Title: Proteins across type I, IIa, IIb and IIx skeletal muscle fibers from wild-type, heterozygous and homozygous R349P desmin knock-in mice

Individual fiber types were cut by laser microdissection from immunostained cryosections of soleus and tibialis anterior muscles. The sections came from mice carrying the R349P desmin mutation on one or both alleles and from wild-type siblings. This mutation corresponds to human R350P, a common cause of desminopathy, a myofibrillar myopathy in which the intermediate-filament protein desmin aggregates. Fiber types were identified by their myosin heavy chain isoform: Myh7 in type I, Myh2 in IIa, Myh4 in IIb and Myh1 in IIx.

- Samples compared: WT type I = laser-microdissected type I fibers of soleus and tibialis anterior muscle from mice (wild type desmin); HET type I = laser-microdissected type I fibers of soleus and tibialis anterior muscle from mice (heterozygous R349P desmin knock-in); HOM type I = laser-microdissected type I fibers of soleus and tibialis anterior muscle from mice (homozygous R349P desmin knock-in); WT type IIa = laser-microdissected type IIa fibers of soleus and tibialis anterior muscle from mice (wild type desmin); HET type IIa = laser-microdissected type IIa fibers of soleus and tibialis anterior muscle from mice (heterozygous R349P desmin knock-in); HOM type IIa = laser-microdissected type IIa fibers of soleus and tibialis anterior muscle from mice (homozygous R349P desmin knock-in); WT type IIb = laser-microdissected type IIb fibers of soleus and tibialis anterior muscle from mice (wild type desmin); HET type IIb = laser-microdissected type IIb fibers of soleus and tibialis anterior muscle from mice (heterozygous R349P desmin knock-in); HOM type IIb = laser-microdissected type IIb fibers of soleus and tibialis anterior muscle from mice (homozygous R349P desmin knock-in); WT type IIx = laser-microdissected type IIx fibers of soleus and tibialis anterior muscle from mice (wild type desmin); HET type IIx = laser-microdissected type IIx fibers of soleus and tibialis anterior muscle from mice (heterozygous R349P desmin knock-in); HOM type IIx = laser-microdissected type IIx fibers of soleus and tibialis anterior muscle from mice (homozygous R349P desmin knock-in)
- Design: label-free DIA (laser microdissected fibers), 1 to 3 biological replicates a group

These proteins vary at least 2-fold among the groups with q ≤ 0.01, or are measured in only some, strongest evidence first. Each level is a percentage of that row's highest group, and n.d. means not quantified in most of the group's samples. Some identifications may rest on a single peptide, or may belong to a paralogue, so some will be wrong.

gene,protein id,description,WT type I,HET type I,HOM type I,WT type IIa,HET type IIa,HOM type IIa,WT type IIb,HET type IIb,HOM type IIb,WT type IIx,HET type IIx,HOM type IIx
Slc25a5,P51881,ADP/ATP translocase 2,1,2,4,1,2,4,100,54,67,1,1,39
Myh4,Q5SX39,Myosin-4,2,2,<1,2,2,<1,79,88,100,19,17,21
Des,P31001,Desmin,100,77,10,98,80,9,25,20,n.d.,31,28,2
Myoz2,Q9JJW5,Myozenin-2,100,90,91,48,51,51,1,n.d.,6,2,3,12
Actn3,O88990,Alpha-actinin-3,5,3,6,4,6,6,70,60,100,18,23,27
Myh2,G3UW82,Myosin-2,37,45,24,89,100,92,2,<1,2,2,2,4
Myh7,Q91Z83,Myosin-7,37,43,100,7,8,29,7,5,30,<1,2,41
Myom3,A2ABU4,Myomesin-3,96,78,100,66,69,90,6,11,18,14,11,43
Mybpc2,Q5XKE0,"Myosin-binding protein C, fast-type",22,6,4,12,9,1,99,80,100,21,27,16
Myom2,Q14BI5,Myomesin 2,8,9,5,9,11,29,79,73,100,46,35,49
Lrrc57,Q9D1G5,Leucine-rich repeat-containing protein 57,17,9,2,31,76,12,100,86,58,52,72,51
H4c1,P62806,Histone H4,38,53,100,32,31,84,12,11,18,13,15,21
Myh1,Q5SX40,Myosin-1,7,9,7,12,9,36,22,12,29,69,100,100
Rps7,P62082,Small ribosomal subunit protein eS7,2,12,4,1,2,6,12,97,n.d.,26,56,100
Actn2,Q9JI91,Alpha-actinin-2,77,92,100,53,75,68,13,9,15,13,22,29
Klhl40,Q9D783,Kelch-like protein 40,43,27,100,28,28,73,12,16,45,10,11,45
Hdac4,Q6NZM9,Histone deacetylase 4,9,6,n.d.,20,40,5,100,82,56,33,45,23
Fbn1,Q61554,Fibrillin-1,48,35,100,40,38,94,15,16,10,12,12,7
Phkb,Q7TSH2,Phosphorylase b kinase regulatory subunit beta,9,n.d.,n.d.,n.d.,7,n.d.,76,94,100,39,50,45
Ckap4,Q8BMK4,Cytoskeleton-associated protein 4,14,7,n.d.,17,23,4,100,53,17,25,67,16
Myot,Q9JIF9,Myotilin,76,81,100,57,64,59,20,17,24,14,23,29
Aspn,Q99MQ4,Asporin,22,17,100,18,21,70,13,15,n.d.,12,9,9
Myl6b,Q8CI43,Myosin light chain 6B,22,28,100,9,8,47,n.d.,n.d.,n.d.,n.d.,n.d.,n.d.
H2bc7/H2bc14/H2bc3/…,P10853,Histone H2B type 1-F/J/L,35,37,100,23,29,92,4,11,7,10,3,9
Bdh1,Q80XN0,"D-beta-hydroxybutyrate dehydrogenase, mitochondrial",100,89,41,90,93,56,27,8,n.d.,27,36,10
Atp2a2,O55143,Sarcoplasmic/endoplasmic reticulum calcium ATPase 2,78,85,100,n.d.,28,41,2,n.d.,2,n.d.,n.d.,1
Casq1,O09165,Calsequestrin-1,14,9,8,24,12,5,19,47,100,13,16,17
Tnni1,Q9WUZ5,"Troponin I, slow skeletal muscle",53,59,100,16,25,55,n.d.,n.d.,n.d.,n.d.,n.d.,n.d.
Asph,Q8BSY0,Aspartyl/asparaginyl beta-hydroxylase,n.d.,n.d.,11,n.d.,n.d.,16,100,85,69,41,33,29
Ndufa5,Q9CPP6,NADH dehydrogenase [ubiquinone] 1 alpha subcomplex subunit 5,86,45,9,66,64,n.d.,43,69,11,100,80,43
Prr33,Q8C494,Proline-rich protein 33,n.d.,n.d.,n.d.,n.d.,11,n.d.,83,100,36,79,50,n.d.
Myoz1,Q9JK37,Myozenin-1,13,14,22,19,23,36,55,55,100,32,31,43
Hhatl,Q9D1G3,Protein-cysteine N-palmitoyltransferase HHAT-like protein,26,32,35,23,27,41,67,58,100,46,39,50
Atp1b1,P14094,Sodium/potassium-transporting ATPase subunit beta-1,35,64,90,36,35,100,23,22,13,38,24,27
Col1a1,P11087,Collagen alpha-1(I) chain,21,25,100,18,29,74,18,20,27,17,15,18
Tmem65,Q4VAE3,Transmembrane protein 65,62,38,28,100,90,49,26,20,12,31,92,64
Synpo,Q8CC35,Synaptopodin,100,77,50,56,56,50,n.d.,n.d.,14,16,15,15
Mylpf,F6ULR7,"Myosin regulatory light chain 2, skeletal muscle isoform",30,n.d.,5,40,38,17,81,100,45,55,44,32
Atp5me,Q06185,"ATP synthase F(0) complex subunit e, mitochondrial",82,100,59,85,80,60,44,37,21,44,58,27
Niban1,Q3UW53,Protein Niban 1,35,31,19,9,10,8,100,45,42,26,33,15
Mtnd4,P03911,NADH-ubiquinone oxidoreductase chain 4,39,59,5,67,71,7,25,21,n.d.,100,66,23
Tgm2,P21981,Protein-glutamine gamma-glutamyltransferase 2,54,47,91,52,43,100,32,31,9,31,25,25
Hmcn2,A2AJ76,Hemicentin-2,n.d.,10,100,n.d.,n.d.,76,n.d.,n.d.,n.d.,n.d.,n.d.,n.d.
Xirp2,Q4U4S6,Xin actin-binding repeat-containing protein 2,17,10,100,n.d.,n.d.,60,n.d.,n.d.,n.d.,n.d.,n.d.,n.d.
A2AL76,A2AL76,Aspartyl/asparaginyl beta-hydroxylase,22,24,100,22,22,82,41,46,69,29,23,55
Lamb1,P02469,Laminin subunit beta-1,58,46,12,67,58,18,100,47,n.d.,69,72,28
Idh3g,P70404,"Isocitrate dehydrogenase [NAD] subunit gamma 1, mitochondrial",40,32,15,42,51,25,61,100,41,64,79,62
Pgam2,O70250,Phosphoglycerate mutase 2,n.d.,n.d.,n.d.,n.d.,n.d.,8,20,29,83,46,25,100
Mcam,Q8R2Y2,Cell surface glycoprotein MUC18,19,13,59,19,25,100,10,22,21,12,17,24
Flnc,Q8VHX6,Filamin-C,55,49,100,42,47,77,22,24,47,23,31,42
Acaa2,Q8BWT1,"3-ketoacyl-CoA thiolase, mitochondrial",67,87,21,76,100,32,38,36,13,37,51,16
Arap1,Q4LDD4,"Arf-GAP with Rho-GAP domain, ANK repeat and PH domain-containing protein 1",14,19,n.d.,34,49,13,92,100,25,17,9,7
Sgcg,P82348,Gamma-sarcoglycan,41,22,94,n.d.,45,100,23,14,52,8,18,68
Nmur1,O55040,Neuromedin-U receptor 1,19,17,n.d.,33,41,17,98,100,48,52,82,25
Ndufv3,Q8BK30,"NADH dehydrogenase [ubiquinone] flavoprotein 3, mitochondrial",49,57,22,60,65,39,50,43,18,63,100,49
Col6a1,Q04857,Collagen alpha-1(VI) chain,31,25,100,41,29,86,42,32,24,26,24,20
Prelp,Q9JK53,Prolargin,34,30,100,30,30,97,31,31,20,20,22,16
Bgn,P28653,Biglycan,13,23,58,14,27,100,15,n.d.,n.d.,n.d.,n.d.,n.d.
Syne2,Q6ZWQ0,Nesprin-2,n.d.,n.d.,n.d.,n.d.,n.d.,n.d.,100,62,64,7,17,11
Gpd2,Q64521,"Glycerol-3-phosphate dehydrogenase, mitochondrial",n.d.,n.d.,n.d.,n.d.,7,7,95,100,97,40,43,71
Smpd2,O70572,Sphingomyelin phosphodiesterase 2,97,n.d.,71,80,100,86,47,n.d.,n.d.,46,48,11
Pdhx,Q8BKZ9,"Pyruvate dehydrogenase protein X component, mitochondrial",53,51,22,59,62,29,70,65,29,77,100,68
Fh,P97807,"Fumarate hydratase, mitochondrial",39,34,8,38,31,23,n.d.,30,36,56,100,55
Mybph,P70402,Myosin-binding protein H,10,n.d.,6,n.d.,n.d.,5,10,10,100,n.d.,n.d.,23
A0A1W2P7G5,A0A1W2P7G5,Coenzyme Q10A,38,40,n.d.,36,33,10,51,46,n.d.,100,62,22
Dhrs7c,Q8CHS7,Dehydrogenase/reductase SDR family member 7C,19,20,18,34,23,15,79,55,100,60,53,60
Klhl41,A2AUC9,Kelch-like protein 41,46,40,100,37,43,70,24,24,55,27,30,59
Col4a2,P08122,Collagen alpha-2(IV) chain,26,32,100,23,36,78,28,27,29,23,18,31
Tubb4b,P68372,Tubulin beta-4B chain,32,33,80,33,23,100,28,34,66,n.d.,15,50
Ckm,P07310,Creatine kinase M-type,28,19,27,23,25,39,86,81,100,35,36,59
Myh8,P13542,Myosin-8,64,36,n.d.,100,32,n.d.,78,97,88,7,32,66
Pkm,P52480,Pyruvate kinase PKM,18,14,20,12,13,18,35,32,100,20,32,42
Myh3,P13541,Myosin-3,18,26,11,7,6,23,37,35,100,17,17,24
Thbs4,Q9Z1T2,Thrombospondin-4,24,19,100,32,22,66,n.d.,n.d.,n.d.,n.d.,n.d.,n.d.
Ndufb1,P0DN34,NADH dehydrogenase [ubiquinone] 1 beta subcomplex subunit 1,62,34,11,65,88,38,68,100,31,70,83,83
Ndufa10,Q99LC3,"NADH dehydrogenase [ubiquinone] 1 alpha subcomplex subunit 10, mitochondrial",100,87,43,72,86,59,63,56,26,85,79,77
Atp5mj,P56379,"ATP synthase F(0) complex subunit j, mitochondrial",55,73,8,51,66,20,n.d.,n.d.,n.d.,97,100,36
Scn4b,Q7M729,Sodium channel regulatory subunit beta-4,29,31,20,37,53,26,100,96,35,97,52,33
Dcn,P28654,Decorin,40,26,100,32,27,82,34,64,59,28,22,36
Igkc,P01837,Immunoglobulin kappa constant,18,21,52,34,28,100,8,n.d.,12,n.d.,n.d.,8
Slmap,Q3URD3,Sarcolemmal membrane-associated protein,48,56,100,34,35,80,n.d.,n.d.,n.d.,n.d.,19,21
Suclg1,Q9WUM5,"Succinate--CoA ligase [ADP/GDP-forming] subunit alpha, mitochondrial",49,50,n.d.,46,54,19,93,100,66,78,74,44
Ighm,P01872,Immunoglobulin heavy constant mu,n.d.,n.d.,n.d.,n.d.,n.d.,n.d.,100,78,71,17,16,14
Capza2,P47754,F-actin-capping protein subunit alpha-2,30,30,50,n.d.,18,43,62,48,100,27,26,44
Aldh3a2,P47740,Aldehyde dehydrogenase family 3 member A2,35,n.d.,93,16,21,100,n.d.,n.d.,n.d.,n.d.,n.d.,n.d.
Rdh13,Q8CEE7,Retinol dehydrogenase 13,41,34,23,55,48,54,72,100,85,76,78,57
Pfkm,P47857,"ATP-dependent 6-phosphofructokinase, muscle type",23,17,21,23,18,22,42,67,100,31,32,48
Ehbp1,Q69ZW3,EH domain-binding protein 1,35,32,34,60,71,60,83,97,100,60,54,69
Fundc2,Q9D6K8,FUN14 domain-containing protein 2,54,90,20,54,70,48,n.d.,n.d.,70,81,98,100
Tnnt3,Q9QZ47,"Troponin T, fast skeletal muscle",47,32,26,42,41,42,75,75,100,69,39,52
Coq9,Q8K1Z0,"Ubiquinone biosynthesis protein COQ9, mitochondrial",37,24,10,35,57,16,n.d.,n.d.,n.d.,n.d.,n.d.,100
Lamb2,Q61292,Laminin subunit beta-2,49,49,100,45,45,99,31,32,23,27,25,34
Tmod1,P49813,Tropomodulin-1,30,25,34,42,21,38,65,68,100,47,38,51
Dus4l,Q32M08,tRNA-dihydrouridine(20a/20b) synthase [NAD(P)+]-like,38,42,24,72,77,49,65,90,100,46,36,60
Dysf,Q9ESD7,Dysferlin,27,n.d.,57,31,26,76,100,73,95,34,46,59
Tuba4a,P68368,Tubulin alpha-4A chain,53,52,100,29,27,62,35,47,51,21,24,26
Mtnd1,P03888,NADH-ubiquinone oxidoreductase chain 1,64,43,17,82,43,17,46,56,30,69,100,21
Phka1,P18826,"Phosphorylase b kinase regulatory subunit alpha, skeletal muscle isoform",30,19,n.d.,21,27,n.d.,64,94,100,42,37,50
Prxl2a,Q9CYH2,Peroxiredoxin-like 2A,100,70,36,83,94,43,n.d.,n.d.,n.d.,30,n.d.,18
Cox5a,P12787,"Cytochrome c oxidase subunit 5A, mitochondrial",79,79,46,100,98,53,47,46,30,67,95,60
Hspg2,E9PZ16,Basement membrane-specific heparan sulfate proteoglycan core protein,48,32,86,53,52,100,19,n.d.,46,37,41,56
Fmod,P50608,Fibromodulin,82,64,100,68,80,94,57,32,29,n.d.,22,20
Myom1,Z4YJF5,Myomesin-1,19,23,20,11,23,41,43,36,100,21,22,44
Mfn2,Q80U63,Mitofusin-2,n.d.,n.d.,n.d.,n.d.,n.d.,n.d.,28,14,n.d.,73,100,41
Tnnc2,P20801,"Troponin C, skeletal muscle",12,18,14,20,24,30,52,100,35,97,45,37
Arl6ip5,Q8R5J9,PRA1 family protein 3,27,34,65,24,33,100,n.d.,n.d.,38,11,n.d.,39
Ufd1,P70362,Ubiquitin recognition factor in ER-associated degradation protein 1,86,100,39,19,26,23,n.d.,n.d.,n.d.,n.d.,n.d.,n.d.
Psmc5,P62196,26S proteasome regulatory subunit 8,42,37,73,26,56,56,54,52,100,32,18,65
Hadha,Q8BMS1,"Trifunctional enzyme subunit alpha, mitochondrial",100,86,73,82,91,68,40,36,39,51,42,62
Ech1,O35459,"Delta(3,5)-Delta(2,4)-dienoyl-CoA isomerase, mitochondrial",59,34,59,32,32,50,78,68,100,49,37,40
Col6a2,Q02788,Collagen alpha-2(VI) chain,39,32,95,32,53,100,36,35,43,20,17,30
Uqcrq,Q9CQ69,Cytochrome b-c1 complex subunit 8,87,64,85,100,82,54,48,20,21,90,75,41
Sgca,P82350,Alpha-sarcoglycan,54,37,91,22,28,100,31,30,62,24,18,47
Lgals1,P16045,Galectin-1,n.d.,n.d.,n.d.,n.d.,n.d.,n.d.,n.d.,13,100,n.d.,n.d.,67
Lmna,P48678,Prelamin-A/C,27,36,68,24,38,100,16,20,21,18,43,57
D9J303,D9J303,ENH isoform 3a,62,59,45,n.d.,53,60,100,89,79,15,n.d.,81
Pcm1,Q9R0L6,Pericentriolar material 1 protein,n.d.,n.d.,n.d.,n.d.,n.d.,n.d.,49,53,100,n.d.,n.d.,18
Pdha1,P35486,"Pyruvate dehydrogenase E1 component subunit alpha, somatic form, mitochondrial",38,61,21,42,65,16,67,51,71,67,100,50
Acadl,P51174,"Long-chain specific acyl-CoA dehydrogenase, mitochondrial",98,49,24,100,58,32,42,19,25,40,50,61
Atp1a1,Q8VDN2,Sodium/potassium-transporting ATPase subunit alpha-1,86,79,100,49,41,75,n.d.,n.d.,n.d.,n.d.,n.d.,n.d.
E9PYB0,E9PYB0,AHNAK nucleoprotein 2,n.d.,n.d.,100,n.d.,n.d.,31,n.d.,n.d.,n.d.,n.d.,n.d.,14
Agpat3,Q9D517,1-acyl-sn-glycerol-3-phosphate acyltransferase gamma,100,48,17,86,72,21,n.d.,n.d.,n.d.,n.d.,n.d.,n.d.
Cyb5r3,Q9DCN2,NADH-cytochrome b5 reductase 3,36,15,100,n.d.,n.d.,66,n.d.,n.d.,n.d.,n.d.,n.d.,40
Nid1,P10493,Nidogen-1,60,53,100,56,66,100,41,40,42,61,34,61
Tmem143,Q8VD26,Transmembrane protein 143,17,n.d.,n.d.,45,39,n.d.,n.d.,n.d.,n.d.,88,100,n.d.
Rtn2,O70622,Reticulon-2,44,49,53,41,38,60,88,92,100,53,49,45
Ighg2b,P01867,Immunoglobulin heavy constant gamma 2B,26,27,100,n.d.,n.d.,n.d.,n.d.,n.d.,n.d.,n.d.,n.d.,n.d.
Etfdh,Q921G7,"Electron transfer flavoprotein-ubiquinone oxidoreductase, mitochondrial",61,62,29,100,83,34,59,50,24,64,83,69
Mvp,Q9EQK5,Major vault protein,20,33,77,21,21,100,n.d.,n.d.,n.d.,n.d.,n.d.,42
Ndufa3,Q9CQ91,NADH dehydrogenase [ubiquinone] 1 alpha subcomplex subunit 3,68,59,37,100,69,47,42,55,21,79,41,53
Slc2a4,P14142,"Solute carrier family 2, facilitated glucose transporter member 4",52,23,69,55,39,100,n.d.,n.d.,n.d.,n.d.,n.d.,42
Lmod2,Q3UHZ5,Leiomodin-2,59,58,85,32,53,100,n.d.,n.d.,n.d.,n.d.,n.d.,21
Slc25a4,P48962,ADP/ATP translocase 1,73,100,78,74,70,50,41,39,37,54,60,47
Ndufa2,Q9CQ75,NADH dehydrogenase [ubiquinone] 1 alpha subcomplex subunit 2,83,79,55,100,94,60,64,62,38,75,94,56
Tcap,O70548,Telethonin,64,76,100,45,46,67,32,39,60,45,38,51
Trdn,E9Q9K5,Triadin,19,22,24,27,n.d.,23,84,100,80,71,75,n.d.
Tmem109,Q3UBX0,Voltage-gated monoatomic cation channel TMEM109,24,36,40,37,56,76,83,67,100,64,65,67
Vcl,Q64727,Vinculin,54,100,84,53,44,64,n.d.,n.d.,n.d.,n.d.,n.d.,29
Hsp90aa1,P07901,Heat shock protein HSP 90-alpha,74,n.d.,100,86,87,82,n.d.,n.d.,56,n.d.,n.d.,21
Neb,A2AQB2,Nebulin,38,38,58,38,48,50,80,68,100,42,52,61
Pdlim3,A0A1B0GSX6,"PDZ and LIM domain 3, isoform CRA_a",64,43,81,53,52,100,52,44,62,33,53,59
B4galnt4,Q766D5,N-acetyl-beta-glucosaminyl-glycoprotein 4-beta-N-acetylgalactosaminyltransferase 1,40,34,53,28,30,60,83,94,100,34,53,63
Myl2,P51667,"Myosin regulatory light chain 2, ventricular/cardiac muscle isoform",70,100,88,22,23,49,n.d.,n.d.,n.d.,n.d.,n.d.,n.d.
A0A0B4J1H7,A0A0B4J1H7,Immunoglobulin kappa variable 1-135,29,29,100,n.d.,n.d.,n.d.,n.d.,n.d.,n.d.,n.d.,n.d.,n.d.
Xirp1,O70373,Xin actin-binding repeat-containing protein 1,31,25,100,25,24,81,n.d.,n.d.,n.d.,n.d.,n.d.,34
P4hb,P09103,Protein disulfide-isomerase,n.d.,n.d.,100,n.d.,n.d.,27,n.d.,n.d.,n.d.,n.d.,n.d.,n.d.
Cand2,Q6ZQ73,Cullin-associated NEDD8-dissociated protein 2,47,41,75,39,71,68,76,94,100,46,27,60
Pdlim7,Q8BVJ7,"PDZ and LIM domain 7, isoform CRA_f",n.d.,n.d.,n.d.,n.d.,n.d.,n.d.,96,97,100,31,51,24
Trim72,Q1XH17,Tripartite motif-containing protein 72,95,71,100,83,85,66,48,37,n.d.,27,36,44
Rpl27a,P14115,Large ribosomal subunit protein uL15,64,n.d.,100,38,45,76,66,n.d.,n.d.,n.d.,50,35
Fbln5,Q9WVH9,Fibulin-5,30,n.d.,100,30,31,86,n.d.,n.d.,n.d.,n.d.,n.d.,n.d.
Eef1a2,P62631,Elongation factor 1-alpha 2,66,28,58,n.d.,52,28,45,100,67,54,24,36
Hadhb,Q99JY0,"Trifunctional enzyme subunit beta, mitochondrial",99,100,69,98,73,65,37,51,33,70,51,46
Cox5b,P19536,"Cytochrome c oxidase subunit 5B, mitochondrial",81,82,62,100,83,67,40,46,31,70,56,61
Cyc1,Q9D0M3,"Cytochrome c1, heme protein, mitochondrial",63,41,42,92,55,38,83,81,26,80,100,30
Sgcd,P82347,Delta-sarcoglycan,64,58,96,72,54,100,43,42,41,52,34,45
Mfap2,P55002,Microfibrillar-associated protein 2,50,49,100,24,27,78,n.d.,n.d.,n.d.,n.d.,n.d.,n.d.
Alb,P07724,Albumin,n.d.,n.d.,85,50,36,83,44,37,100,30,60,87
Rpl13,P47963,Large ribosomal subunit protein eL13,n.d.,n.d.,74,n.d.,39,53,89,86,87,67,100,62
Tmem205,Q91XE8,Transmembrane protein 205,62,n.d.,91,n.d.,29,100,n.d.,n.d.,n.d.,n.d.,n.d.,n.d.
Camk2g,Q923T9,Calcium/calmodulin-dependent protein kinase type II subunit gamma,n.d.,n.d.,n.d.,n.d.,n.d.,n.d.,n.d.,n.d.,100,46,30,99
Itgb1,P09055,Integrin beta-1,63,34,100,32,59,95,n.d.,n.d.,52,n.d.,n.d.,32
Sec11a,Q9R0P6,Signal peptidase complex catalytic subunit SEC11A,28,n.d.,86,n.d.,40,100,n.d.,n.d.,n.d.,n.d.,n.d.,33
Mpc2,Q9D023,Mitochondrial pyruvate carrier 2,84,73,32,80,99,61,68,77,37,91,100,57
Letm1,Q9Z2I0,Mitochondrial proton/calcium exchanger protein,66,54,64,88,80,83,29,42,n.d.,84,100,50
Pon3,Q62087,Serum paraoxonase/lactonase 3,n.d.,n.d.,n.d.,n.d.,44,63,100,98,52,80,68,31
Hspa8,P63017,Heat shock cognate 71 kDa protein,61,66,100,42,39,60,46,40,89,33,34,44
Romo1,P60603,Reactive oxygen species modulator 1,45,37,n.d.,39,53,n.d.,59,45,n.d.,100,72,48
Tmem38b,Q9DAV9,Trimeric intracellular cation channel type B,100,99,71,84,89,99,71,n.d.,52,65,55,34
Slc25a20,Q9Z2Z6,Mitochondrial carnitine/acylcarnitine carrier protein,100,86,49,91,83,57,79,67,45,58,79,40
Gys1,Q9Z1E4,"Glycogen [starch] synthase, muscle",36,57,41,46,50,35,64,45,85,80,65,100
Sgcb,P82349,Beta-sarcoglycan,49,n.d.,75,38,46,100,n.d.,n.d.,n.d.,n.d.,n.d.,79
Dync1h1,Q9JHU4,Cytoplasmic dynein 1 heavy chain 1,56,73,100,60,52,78,42,49,44,41,33,47
Camk2b,Q5SVJ0,"Calcium/calmodulin-dependent protein kinase II, beta, isoform CRA_b",38,52,86,42,53,60,43,57,100,69,64,93
mt-Nd3,P03899,NADH-ubiquinone oxidoreductase chain 3,67,70,41,76,90,55,66,46,38,75,100,66
Ndufb4,Q9CQC7,NADH dehydrogenase [ubiquinone] 1 beta subcomplex subunit 4,91,77,38,86,89,67,70,55,41,69,100,77
Atp2a1,Q8R429,Sarcoplasmic/endoplasmic reticulum calcium ATPase 1,50,47,50,53,49,46,91,92,100,47,59,57
Jph2,Q9ET78,Junctophilin-2,71,89,53,44,44,55,75,74,100,70,66,71
Atp5pf,P97450,"ATP synthase peripheral stalk subunit F6, mitochondrial",78,82,44,93,75,64,52,48,n.d.,100,78,53
Pvalb,P32848,Parvalbumin alpha,n.d.,n.d.,n.d.,n.d.,n.d.,n.d.,53,78,100,47,49,50
Tubb5,P99024,Tubulin beta-5 chain,82,90,100,45,51,74,n.d.,n.d.,n.d.,n.d.,n.d.,n.d.
Ssr1,Q9CY50,Translocon-associated protein subunit alpha,n.d.,n.d.,100,n.d.,n.d.,72,93,81,94,44,n.d.,41
Rplp0,P14869,Large ribosomal subunit protein uL10,81,75,100,59,56,64,41,46,61,42,46,41
Lama2,Q60675,Laminin subunit alpha-2,81,64,100,71,67,95,75,65,43,60,48,53
Got2,P05202,"Aspartate aminotransferase, mitochondrial",65,47,83,54,60,60,51,73,100,53,76,94

The fiber-type markers sort as expected. Slow isoforms (Myh7, Tnni1, Myl2, Myoz2) are highest in type I fibers, Myh2 in IIa, Myh4, Actn3 and Mybpc2 in IIb, and Myh1 in IIx. Desmin falls sharply in every homozygous fiber type and was not detected in homozygous IIb, while histones and extracellular-matrix proteins such as fibrillin-1, asporin and nidogen-1 peak in homozygous type I and IIa fibers, consistent with fibrosis; the homozygous IIx group rests on only two mice.